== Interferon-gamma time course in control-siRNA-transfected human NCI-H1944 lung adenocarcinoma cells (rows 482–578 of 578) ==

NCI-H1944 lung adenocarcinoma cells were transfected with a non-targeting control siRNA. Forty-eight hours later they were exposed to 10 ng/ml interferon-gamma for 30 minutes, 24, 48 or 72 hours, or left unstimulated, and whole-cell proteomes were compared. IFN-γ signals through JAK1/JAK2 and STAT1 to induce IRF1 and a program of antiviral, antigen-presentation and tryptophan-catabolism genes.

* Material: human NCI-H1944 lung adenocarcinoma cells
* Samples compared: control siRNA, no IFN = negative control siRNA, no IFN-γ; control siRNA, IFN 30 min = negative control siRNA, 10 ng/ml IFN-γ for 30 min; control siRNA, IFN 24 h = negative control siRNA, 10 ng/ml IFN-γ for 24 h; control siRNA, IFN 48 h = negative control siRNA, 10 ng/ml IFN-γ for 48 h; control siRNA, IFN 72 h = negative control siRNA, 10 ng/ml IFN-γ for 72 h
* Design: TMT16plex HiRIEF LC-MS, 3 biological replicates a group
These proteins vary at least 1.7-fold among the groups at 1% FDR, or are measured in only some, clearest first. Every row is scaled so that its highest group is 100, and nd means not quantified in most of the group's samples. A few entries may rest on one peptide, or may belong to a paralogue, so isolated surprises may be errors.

HNF1B (Hepatocyte nuclear factor 1-beta): control siRNA, no IFN = 100, control siRNA, IFN 30 min = 99, control siRNA, IFN 24 h = 89, control siRNA, IFN 48 h = 50, control siRNA, IFN 72 h = 66; RHOB (Rho-related GTP-binding protein RhoB): control siRNA, no IFN = 61, control siRNA, IFN 30 min = 63, control siRNA, IFN 24 h = 55, control siRNA, IFN 48 h = 64, control siRNA, IFN 72 h = 100; EGFL7 (Epidermal growth factor-like protein 7): control siRNA, no IFN = 69, control siRNA, IFN 30 min = 100, control siRNA, IFN 24 h = 53, control siRNA, IFN 48 h = 50, control siRNA, IFN 72 h = 53; CCND3 (G1/S-specific cyclin-D3): control siRNA, no IFN = 86, control siRNA, IFN 30 min = 100, control siRNA, IFN 24 h = 56, control siRNA, IFN 48 h = 51, control siRNA, IFN 72 h = 84; CDC25C (M-phase inducer phosphatase 3): control siRNA, no IFN = 100, control siRNA, IFN 30 min = 98, control siRNA, IFN 24 h = 83, control siRNA, IFN 48 h = 94, control siRNA, IFN 72 h = 58; SP140L (Nuclear body protein SP140-like protein): control siRNA, no IFN = 60, control siRNA, IFN 30 min = 57, control siRNA, IFN 24 h = 100, control siRNA, IFN 48 h = 88, control siRNA, IFN 72 h = 82; RAB20 (Ras-related protein Rab-20): control siRNA, no IFN = 65, control siRNA, IFN 30 min = 57, control siRNA, IFN 24 h = 91, control siRNA, IFN 48 h = 98, control siRNA, IFN 72 h = 100; GABARAP (Gamma-aminobutyric acid receptor-associated protein): control siRNA, no IFN = 78, control siRNA, IFN 30 min = 73, control siRNA, IFN 24 h = 57, control siRNA, IFN 48 h = 64, control siRNA, IFN 72 h = 100; RSAD2 (S-adenosylmethionine-dependent nucleotide dehydratase RSAD2): control siRNA, no IFN = 54, control siRNA, IFN 30 min = 59, control siRNA, IFN 24 h = 82, control siRNA, IFN 48 h = 100, control siRNA, IFN 72 h = 98; FOXC1 (Forkhead box protein C1): control siRNA, no IFN = 83, control siRNA, IFN 30 min = 100, control siRNA, IFN 24 h = 79, control siRNA, IFN 48 h = 54, control siRNA, IFN 72 h = 48; CYP26B1 (Cytochrome P450 26B1): control siRNA, no IFN = 100, control siRNA, IFN 30 min = 97, control siRNA, IFN 24 h = 52, control siRNA, IFN 48 h = 72, control siRNA, IFN 72 h = 79; S100A4 (Protein S100-A4): control siRNA, no IFN = 100, control siRNA, IFN 30 min = 75, control siRNA, IFN 24 h = 76, control siRNA, IFN 48 h = 51, control siRNA, IFN 72 h = 45; JAG1 (Protein jagged-1): control siRNA, no IFN = 56, control siRNA, IFN 30 min = 56, control siRNA, IFN 24 h = 100, control siRNA, IFN 48 h = 75, control siRNA, IFN 72 h = 94; CD46 (Membrane cofactor protein): control siRNA, no IFN = 64, control siRNA, IFN 30 min = 57, control siRNA, IFN 24 h = 61, control siRNA, IFN 48 h = 56, control siRNA, IFN 72 h = 100.
PHLDA3 (Pleckstrin homology-like domain family A member 3): control siRNA, no IFN = 73, control siRNA, IFN 30 min = 74, control siRNA, IFN 24 h = 55, control siRNA, IFN 48 h = 67, control siRNA, IFN 72 h = 100; ZNF280C (Zinc finger protein 280C): control siRNA, no IFN = 58, control siRNA, IFN 30 min = 62, control siRNA, IFN 24 h = 82, control siRNA, IFN 48 h = 100, control siRNA, IFN 72 h = 92; SERF2 (Small EDRK-rich factor 2): control siRNA, no IFN = 86, control siRNA, IFN 30 min = 100, control siRNA, IFN 24 h = 58, control siRNA, IFN 48 h = 55, control siRNA, IFN 72 h = 83; RPGRIP1L (Protein fantom): control siRNA, no IFN = 100, control siRNA, IFN 30 min = 92, control siRNA, IFN 24 h = 71, control siRNA, IFN 48 h = 57, control siRNA, IFN 72 h = 64; BCO1 (Beta,beta-carotene 15,15'-dioxygenase): control siRNA, no IFN = 57, control siRNA, IFN 30 min = 56, control siRNA, IFN 24 h = 100, control siRNA, IFN 48 h = 85, control siRNA, IFN 72 h = 76; HSPA1L (Heat shock 70 kDa protein 1-like): control siRNA, no IFN = 58, control siRNA, IFN 30 min = 53, control siRNA, IFN 24 h = 58, control siRNA, IFN 48 h = 84, control siRNA, IFN 72 h = 100; SEMA4D (Semaphorin-4D): control siRNA, no IFN = 90, control siRNA, IFN 30 min = 100, control siRNA, IFN 24 h = 70, control siRNA, IFN 48 h = 56, control siRNA, IFN 72 h = 91; RPUSD4 (Pseudouridylate synthase RPUSD4, mitochondrial): control siRNA, no IFN = 97, control siRNA, IFN 30 min = 100, control siRNA, IFN 24 h = 80, control siRNA, IFN 48 h = 56, control siRNA, IFN 72 h = 57; SPON1 (Spondin-1): control siRNA, no IFN = 98, control siRNA, IFN 30 min = 100, control siRNA, IFN 24 h = 56, control siRNA, IFN 48 h = 60, control siRNA, IFN 72 h = 73; CRYAB (Alpha-crystallin B chain): control siRNA, no IFN = 100, control siRNA, IFN 30 min = 84, control siRNA, IFN 24 h = 74, control siRNA, IFN 48 h = 63, control siRNA, IFN 72 h = 45; ORAI1 (Calcium release-activated calcium channel protein 1): control siRNA, no IFN = 40, control siRNA, IFN 30 min = 53, control siRNA, IFN 24 h = 49, control siRNA, IFN 48 h = 65, control siRNA, IFN 72 h = 100; CASP2 (Caspase-2): control siRNA, no IFN = 92, control siRNA, IFN 30 min = 100, control siRNA, IFN 24 h = 100, control siRNA, IFN 48 h = 67, control siRNA, IFN 72 h = 52; IL1R1 (Interleukin-1 receptor type 1): control siRNA, no IFN = 86, control siRNA, IFN 30 min = 100, control siRNA, IFN 24 h = 92, control siRNA, IFN 48 h = 57, control siRNA, IFN 72 h = 65; FOLR1 (Folate receptor alpha): control siRNA, no IFN = 100, control siRNA, IFN 30 min = 99, control siRNA, IFN 24 h = 82, control siRNA, IFN 48 h = 63, control siRNA, IFN 72 h = 53.
SARDH (Sarcosine dehydrogenase, mitochondrial): control siRNA, no IFN = 100, control siRNA, IFN 30 min = 66, control siRNA, IFN 24 h = 54, control siRNA, IFN 48 h = 37, control siRNA, IFN 72 h = 33; SMIM14 (Small integral membrane protein 14): control siRNA, no IFN = 72, control siRNA, IFN 30 min = 72, control siRNA, IFN 24 h = 55, control siRNA, IFN 48 h = 89, control siRNA, IFN 72 h = 100; FAM8A1 (Protein FAM8A1): control siRNA, no IFN = 58, control siRNA, IFN 30 min = 57, control siRNA, IFN 24 h = 63, control siRNA, IFN 48 h = 69, control siRNA, IFN 72 h = 100; GCNT2 (N-acetyllactosaminide beta-1,6-N-acetylglucosaminyl-transferase): control siRNA, no IFN = 93, control siRNA, IFN 30 min = 100, control siRNA, IFN 24 h = 87, control siRNA, IFN 48 h = 56, control siRNA, IFN 72 h = 64; STX16 (Syntaxin-16): control siRNA, no IFN = 54, control siRNA, IFN 30 min = 63, control siRNA, IFN 24 h = 69, control siRNA, IFN 48 h = 85, control siRNA, IFN 72 h = 100; PRR15 (Proline-rich protein 15): control siRNA, no IFN = 91, control siRNA, IFN 30 min = 87, control siRNA, IFN 24 h = 100, control siRNA, IFN 48 h = 74, control siRNA, IFN 72 h = 58; MNX1 (Motor neuron and pancreas homeobox protein 1): control siRNA, no IFN = 100, control siRNA, IFN 30 min = 94, control siRNA, IFN 24 h = 74, control siRNA, IFN 48 h = 68, control siRNA, IFN 72 h = 56; TENT5A (Terminal nucleotidyltransferase 5A): control siRNA, no IFN = 99, control siRNA, IFN 30 min = 100, control siRNA, IFN 24 h = 79, control siRNA, IFN 48 h = 63, control siRNA, IFN 72 h = 55; HELLS (Lymphoid-specific helicase): control siRNA, no IFN = 100, control siRNA, IFN 30 min = 91, control siRNA, IFN 24 h = 84, control siRNA, IFN 48 h = 56, control siRNA, IFN 72 h = 57; SMIM13 (Small integral membrane protein 13): control siRNA, no IFN = 57, control siRNA, IFN 30 min = 54, control siRNA, IFN 24 h = 73, control siRNA, IFN 48 h = 90, control siRNA, IFN 72 h = 100; SNCG (Gamma-synuclein): control siRNA, no IFN = 94, control siRNA, IFN 30 min = 100, control siRNA, IFN 24 h = 87, control siRNA, IFN 48 h = 72, control siRNA, IFN 72 h = 57; ZNF395 (Zinc finger protein 395): control siRNA, no IFN = 100, control siRNA, IFN 30 min = 88, control siRNA, IFN 24 h = 64, control siRNA, IFN 48 h = 57, control siRNA, IFN 72 h = 82; C6orf132 (Uncharacterized protein C6orf132): control siRNA, no IFN = 100, control siRNA, IFN 30 min = 90, control siRNA, IFN 24 h = 81, control siRNA, IFN 48 h = 70, control siRNA, IFN 72 h = 52; OIP5 (Protein Mis18-beta): control siRNA, no IFN = 96, control siRNA, IFN 30 min = 100, control siRNA, IFN 24 h = 79, control siRNA, IFN 48 h = 68, control siRNA, IFN 72 h = 57.
PXDC1 (PX domain-containing protein 1): control siRNA, no IFN = 52, control siRNA, IFN 30 min = 63, control siRNA, IFN 24 h = 73, control siRNA, IFN 48 h = 88, control siRNA, IFN 72 h = 100; CST3 (Cystatin-C): control siRNA, no IFN = 74, control siRNA, IFN 30 min = 78, control siRNA, IFN 24 h = 50, control siRNA, IFN 48 h = 66, control siRNA, IFN 72 h = 100; REEP1 (Receptor expression-enhancing protein 1): control siRNA, no IFN = 96, control siRNA, IFN 30 min = 100, control siRNA, IFN 24 h = 76, control siRNA, IFN 48 h = 61, control siRNA, IFN 72 h = 52; PPTC7 (Protein phosphatase PTC7 homolog): control siRNA, no IFN = 53, control siRNA, IFN 30 min = 60, control siRNA, IFN 24 h = 70, control siRNA, IFN 48 h = 81, control siRNA, IFN 72 h = 100; C1QTNF6 (Complement C1q tumor necrosis factor-related protein 6): control siRNA, no IFN = 100, control siRNA, IFN 30 min = 80, control siRNA, IFN 24 h = 87, control siRNA, IFN 48 h = 64, control siRNA, IFN 72 h = 57; PLEKHB2 (Pleckstrin homology domain-containing family B member 2): control siRNA, no IFN = 54, control siRNA, IFN 30 min = 59, control siRNA, IFN 24 h = 70, control siRNA, IFN 48 h = 70, control siRNA, IFN 72 h = 100; MFSD5 (Molybdate-anion transporter): control siRNA, no IFN = 100, control siRNA, IFN 30 min = 65, control siRNA, IFN 24 h = 65, control siRNA, IFN 48 h = 59, control siRNA, IFN 72 h = 51; CYP2R1 (Vitamin D 25-hydroxylase): control siRNA, no IFN = 65, control siRNA, IFN 30 min = 51, control siRNA, IFN 24 h = 66, control siRNA, IFN 48 h = 90, control siRNA, IFN 72 h = 100; SMIM15 (Small integral membrane protein 15): control siRNA, no IFN = 100, control siRNA, IFN 30 min = 72, control siRNA, IFN 24 h = 61, control siRNA, IFN 48 h = 62, control siRNA, IFN 72 h = 50; DACT2 (Dapper homolog 2): control siRNA, no IFN = 100, control siRNA, IFN 30 min = 100, control siRNA, IFN 24 h = 57, control siRNA, IFN 48 h = 71, control siRNA, IFN 72 h = 99; BET1L (BET1-like protein): control siRNA, no IFN = 56, control siRNA, IFN 30 min = 65, control siRNA, IFN 24 h = 61, control siRNA, IFN 48 h = 70, control siRNA, IFN 72 h = 100; SMIM19 (Small integral membrane protein 19): control siRNA, no IFN = 55, control siRNA, IFN 30 min = 62, control siRNA, IFN 24 h = 65, control siRNA, IFN 48 h = 83, control siRNA, IFN 72 h = 100; ACVR2B (Activin receptor type-2B): control siRNA, no IFN = 66, control siRNA, IFN 30 min = 57, control siRNA, IFN 24 h = 70, control siRNA, IFN 48 h = 88, control siRNA, IFN 72 h = 100; VMA21 (Vacuolar ATPase assembly integral membrane protein VMA21): control siRNA, no IFN = 100, control siRNA, IFN 30 min = 74, control siRNA, IFN 24 h = 60, control siRNA, IFN 48 h = 52, control siRNA, IFN 72 h = 48.
HERPUD1 (Homocysteine-responsive endoplasmic reticulum-resident ubiquitin-like domain member 1 protein): control siRNA, no IFN = 100, control siRNA, IFN 30 min = 58, control siRNA, IFN 24 h = 44, control siRNA, IFN 48 h = 42, control siRNA, IFN 72 h = 42; TESMIN (Tesmin): control siRNA, no IFN = 81, control siRNA, IFN 30 min = 100, control siRNA, IFN 24 h = 67, control siRNA, IFN 48 h = 58, control siRNA, IFN 72 h = 46; UBE2S (Ubiquitin-conjugating enzyme E2 S): control siRNA, no IFN = 100, control siRNA, IFN 30 min = 88, control siRNA, IFN 24 h = 75, control siRNA, IFN 48 h = 79, control siRNA, IFN 72 h = 58; CAMKMT (Calmodulin-lysine N-methyltransferase): control siRNA, no IFN = 100, control siRNA, IFN 30 min = 94, control siRNA, IFN 24 h = 82, control siRNA, IFN 48 h = 72, control siRNA, IFN 72 h = 53; ITGAX (Integrin alpha-X): control siRNA, no IFN = 87, control siRNA, IFN 30 min = 100, control siRNA, IFN 24 h = 85, control siRNA, IFN 48 h = 61, control siRNA, IFN 72 h = 58; FAM83E (Protein FAM83E): control siRNA, no IFN = 84, control siRNA, IFN 30 min = 100, control siRNA, IFN 24 h = 69, control siRNA, IFN 48 h = 68, control siRNA, IFN 72 h = 48; FANCC (Fanconi anemia group C protein): control siRNA, no IFN = 75, control siRNA, IFN 30 min = 53, control siRNA, IFN 24 h = 62, control siRNA, IFN 48 h = 84, control siRNA, IFN 72 h = 100; CPEB3 (Cytoplasmic polyadenylation element-binding protein 3): control siRNA, no IFN = 56, control siRNA, IFN 30 min = 61, control siRNA, IFN 24 h = 66, control siRNA, IFN 48 h = 76, control siRNA, IFN 72 h = 100; TSNARE1 (t-SNARE domain-containing protein 1): control siRNA, no IFN = 57, control siRNA, IFN 30 min = 52, control siRNA, IFN 24 h = 53, control siRNA, IFN 48 h = 68, control siRNA, IFN 72 h = 100; NIN (Ninein): control siRNA, no IFN = 89, control siRNA, IFN 30 min = 100, control siRNA, IFN 24 h = 51, control siRNA, IFN 48 h = 54, control siRNA, IFN 72 h = 62; CENPX (Centromere protein X): control siRNA, no IFN = 100, control siRNA, IFN 30 min = 93, control siRNA, IFN 24 h = 97, control siRNA, IFN 48 h = 76, control siRNA, IFN 72 h = 57; MEF2D (Myocyte-specific enhancer factor 2D): control siRNA, no IFN = 50, control siRNA, IFN 30 min = 66, control siRNA, IFN 24 h = 70, control siRNA, IFN 48 h = 82, control siRNA, IFN 72 h = 100; ZNF587 (Zinc finger protein 587): control siRNA, no IFN = 55, control siRNA, IFN 30 min = 57, control siRNA, IFN 24 h = 71, control siRNA, IFN 48 h = 87, control siRNA, IFN 72 h = 100; MFSD1 (Lysosomal dipeptide transporter MFSD1): control siRNA, no IFN = 100, control siRNA, IFN 30 min = 45, control siRNA, IFN 24 h = 76, control siRNA, IFN 48 h = 51, control siRNA, IFN 72 h = 62.
TIMM8B (Mitochondrial import inner membrane translocase subunit Tim8 B): control siRNA, no IFN = 100, control siRNA, IFN 30 min = 79, control siRNA, IFN 24 h = 85, control siRNA, IFN 48 h = 59, control siRNA, IFN 72 h = 55; AXL (Tyrosine-protein kinase receptor UFO): control siRNA, no IFN = 100, control siRNA, IFN 30 min = 96, control siRNA, IFN 24 h = 53, control siRNA, IFN 48 h = 96, control siRNA, IFN 72 h = 79; MYO7B (Unconventional myosin-VIIb): control siRNA, no IFN = 79, control siRNA, IFN 30 min = 64, control siRNA, IFN 24 h = 51, control siRNA, IFN 48 h = 82, control siRNA, IFN 72 h = 100; MARCHF6 (E3 ubiquitin-protein ligase MARCHF6): control siRNA, no IFN = 86, control siRNA, IFN 30 min = 100, control siRNA, IFN 24 h = 54, control siRNA, IFN 48 h = 64, control siRNA, IFN 72 h = 59; COA7 (Cytochrome c oxidase assembly factor 7): control siRNA, no IFN = 56, control siRNA, IFN 30 min = 74, control siRNA, IFN 24 h = 70, control siRNA, IFN 48 h = 74, control siRNA, IFN 72 h = 100; CLCN6 (H(+)/Cl(-) exchange transporter 6): control siRNA, no IFN = 56, control siRNA, IFN 30 min = 59, control siRNA, IFN 24 h = 54, control siRNA, IFN 48 h = 66, control siRNA, IFN 72 h = 100; CCNDBP1 (Cyclin-D1-binding protein 1): control siRNA, no IFN = 58, control siRNA, IFN 30 min = 71, control siRNA, IFN 24 h = 67, control siRNA, IFN 48 h = 76, control siRNA, IFN 72 h = 100; CSRP3 (Cysteine and glycine-rich protein 3): control siRNA, no IFN = 79, control siRNA, IFN 30 min = 64, control siRNA, IFN 24 h = 100, control siRNA, IFN 48 h = 57, control siRNA, IFN 72 h = 52; TTC3 (E3 ubiquitin-protein ligase TTC3): control siRNA, no IFN = 86, control siRNA, IFN 30 min = 100, control siRNA, IFN 24 h = 62, control siRNA, IFN 48 h = 57, control siRNA, IFN 72 h = 62; ID1 (DNA-binding protein inhibitor ID-1): control siRNA, no IFN = 100, control siRNA, IFN 30 min = 92, control siRNA, IFN 24 h = 63, control siRNA, IFN 48 h = 54, control siRNA, IFN 72 h = 49; FOXP1 (Forkhead box protein P1): control siRNA, no IFN = 76, control siRNA, IFN 30 min = 74, control siRNA, IFN 24 h = 100, control siRNA, IFN 48 h = 55, control siRNA, IFN 72 h = 71; COL6A2 (Collagen alpha-2(VI) chain): control siRNA, no IFN = 63, control siRNA, IFN 30 min = 71, control siRNA, IFN 24 h = 56, control siRNA, IFN 48 h = 100, control siRNA, IFN 72 h = 97; RAD51B (DNA repair protein RAD51 homolog 2): control siRNA, no IFN = 76, control siRNA, IFN 30 min = 79, control siRNA, IFN 24 h = 52, control siRNA, IFN 48 h = 100, control siRNA, IFN 72 h = 98; ZRSR2 (U2 small nuclear ribonucleoprotein auxiliary factor 35 kDa subunit-related protein 2): control siRNA, no IFN = 52, control siRNA, IFN 30 min = 57, control siRNA, IFN 24 h = 69, control siRNA, IFN 48 h = 80, control siRNA, IFN 72 h = 100.
WSB2 (WD repeat and SOCS box-containing protein 2): control siRNA, no IFN = 85, control siRNA, IFN 30 min = 83, control siRNA, IFN 24 h = 56, control siRNA, IFN 48 h = 100, control siRNA, IFN 72 h = 92; HLA-DPB1 (HLA class II histocompatibility antigen, DP beta 1 chain): control siRNA, no IFN = 77, control siRNA, IFN 30 min = 50, control siRNA, IFN 24 h = 100, control siRNA, IFN 48 h = 68, control siRNA, IFN 72 h = 64; DBNDD1 (Dysbindin domain-containing protein 1): control siRNA, no IFN = 100, control siRNA, IFN 30 min = 84, control siRNA, IFN 24 h = 73, control siRNA, IFN 48 h = 65, control siRNA, IFN 72 h = 56; COL4A1 (Collagen alpha-1(IV) chain): control siRNA, no IFN = 78, control siRNA, IFN 30 min = 73, control siRNA, IFN 24 h = 100, control siRNA, IFN 48 h = 54, control siRNA, IFN 72 h = 71; CFD (Complement factor D): control siRNA, no IFN = 88, control siRNA, IFN 30 min = 79, control siRNA, IFN 24 h = 56, control siRNA, IFN 48 h = 74, control siRNA, IFN 72 h = 100; SARAF (Store-operated calcium entry-associated regulatory factor): control siRNA, no IFN = 71, control siRNA, IFN 30 min = 64, control siRNA, IFN 24 h = 55, control siRNA, IFN 48 h = 100, control siRNA, IFN 72 h = 93; RPS6KA6 (Ribosomal protein S6 kinase alpha-6): control siRNA, no IFN = 57, control siRNA, IFN 30 min = 74, control siRNA, IFN 24 h = 82, control siRNA, IFN 48 h = 98, control siRNA, IFN 72 h = 100; FAM241B (Protein FAM241B): control siRNA, no IFN = 100, control siRNA, IFN 30 min = 87, control siRNA, IFN 24 h = 63, control siRNA, IFN 48 h = 62, control siRNA, IFN 72 h = 55; CHCHD10 (Coiled-coil-helix-coiled-coil-helix domain-containing protein 10, mitochondrial): control siRNA, no IFN = 92, control siRNA, IFN 30 min = 76, control siRNA, IFN 24 h = 54, control siRNA, IFN 48 h = 100, control siRNA, IFN 72 h = 82; CFAP298 (Cilia- and flagella-associated protein 298): control siRNA, no IFN = 100, control siRNA, IFN 30 min = 97, control siRNA, IFN 24 h = 74, control siRNA, IFN 48 h = 57, control siRNA, IFN 72 h = 70; DMAC1 (Distal membrane-arm assembly complex protein 1): control siRNA, no IFN = 100, control siRNA, IFN 30 min = 94, control siRNA, IFN 24 h = 79, control siRNA, IFN 48 h = 60, control siRNA, IFN 72 h = 56; CDK18 (Cyclin-dependent kinase 18): control siRNA, no IFN = 98, control siRNA, IFN 30 min = 87, control siRNA, IFN 24 h = 100, control siRNA, IFN 48 h = 56, control siRNA, IFN 72 h = 67; CIBAR1 (CBY1-interacting BAR domain-containing protein 1): control siRNA, no IFN = 100, control siRNA, IFN 30 min = 97, control siRNA, IFN 24 h = 57, control siRNA, IFN 48 h = 68, control siRNA, IFN 72 h = 68.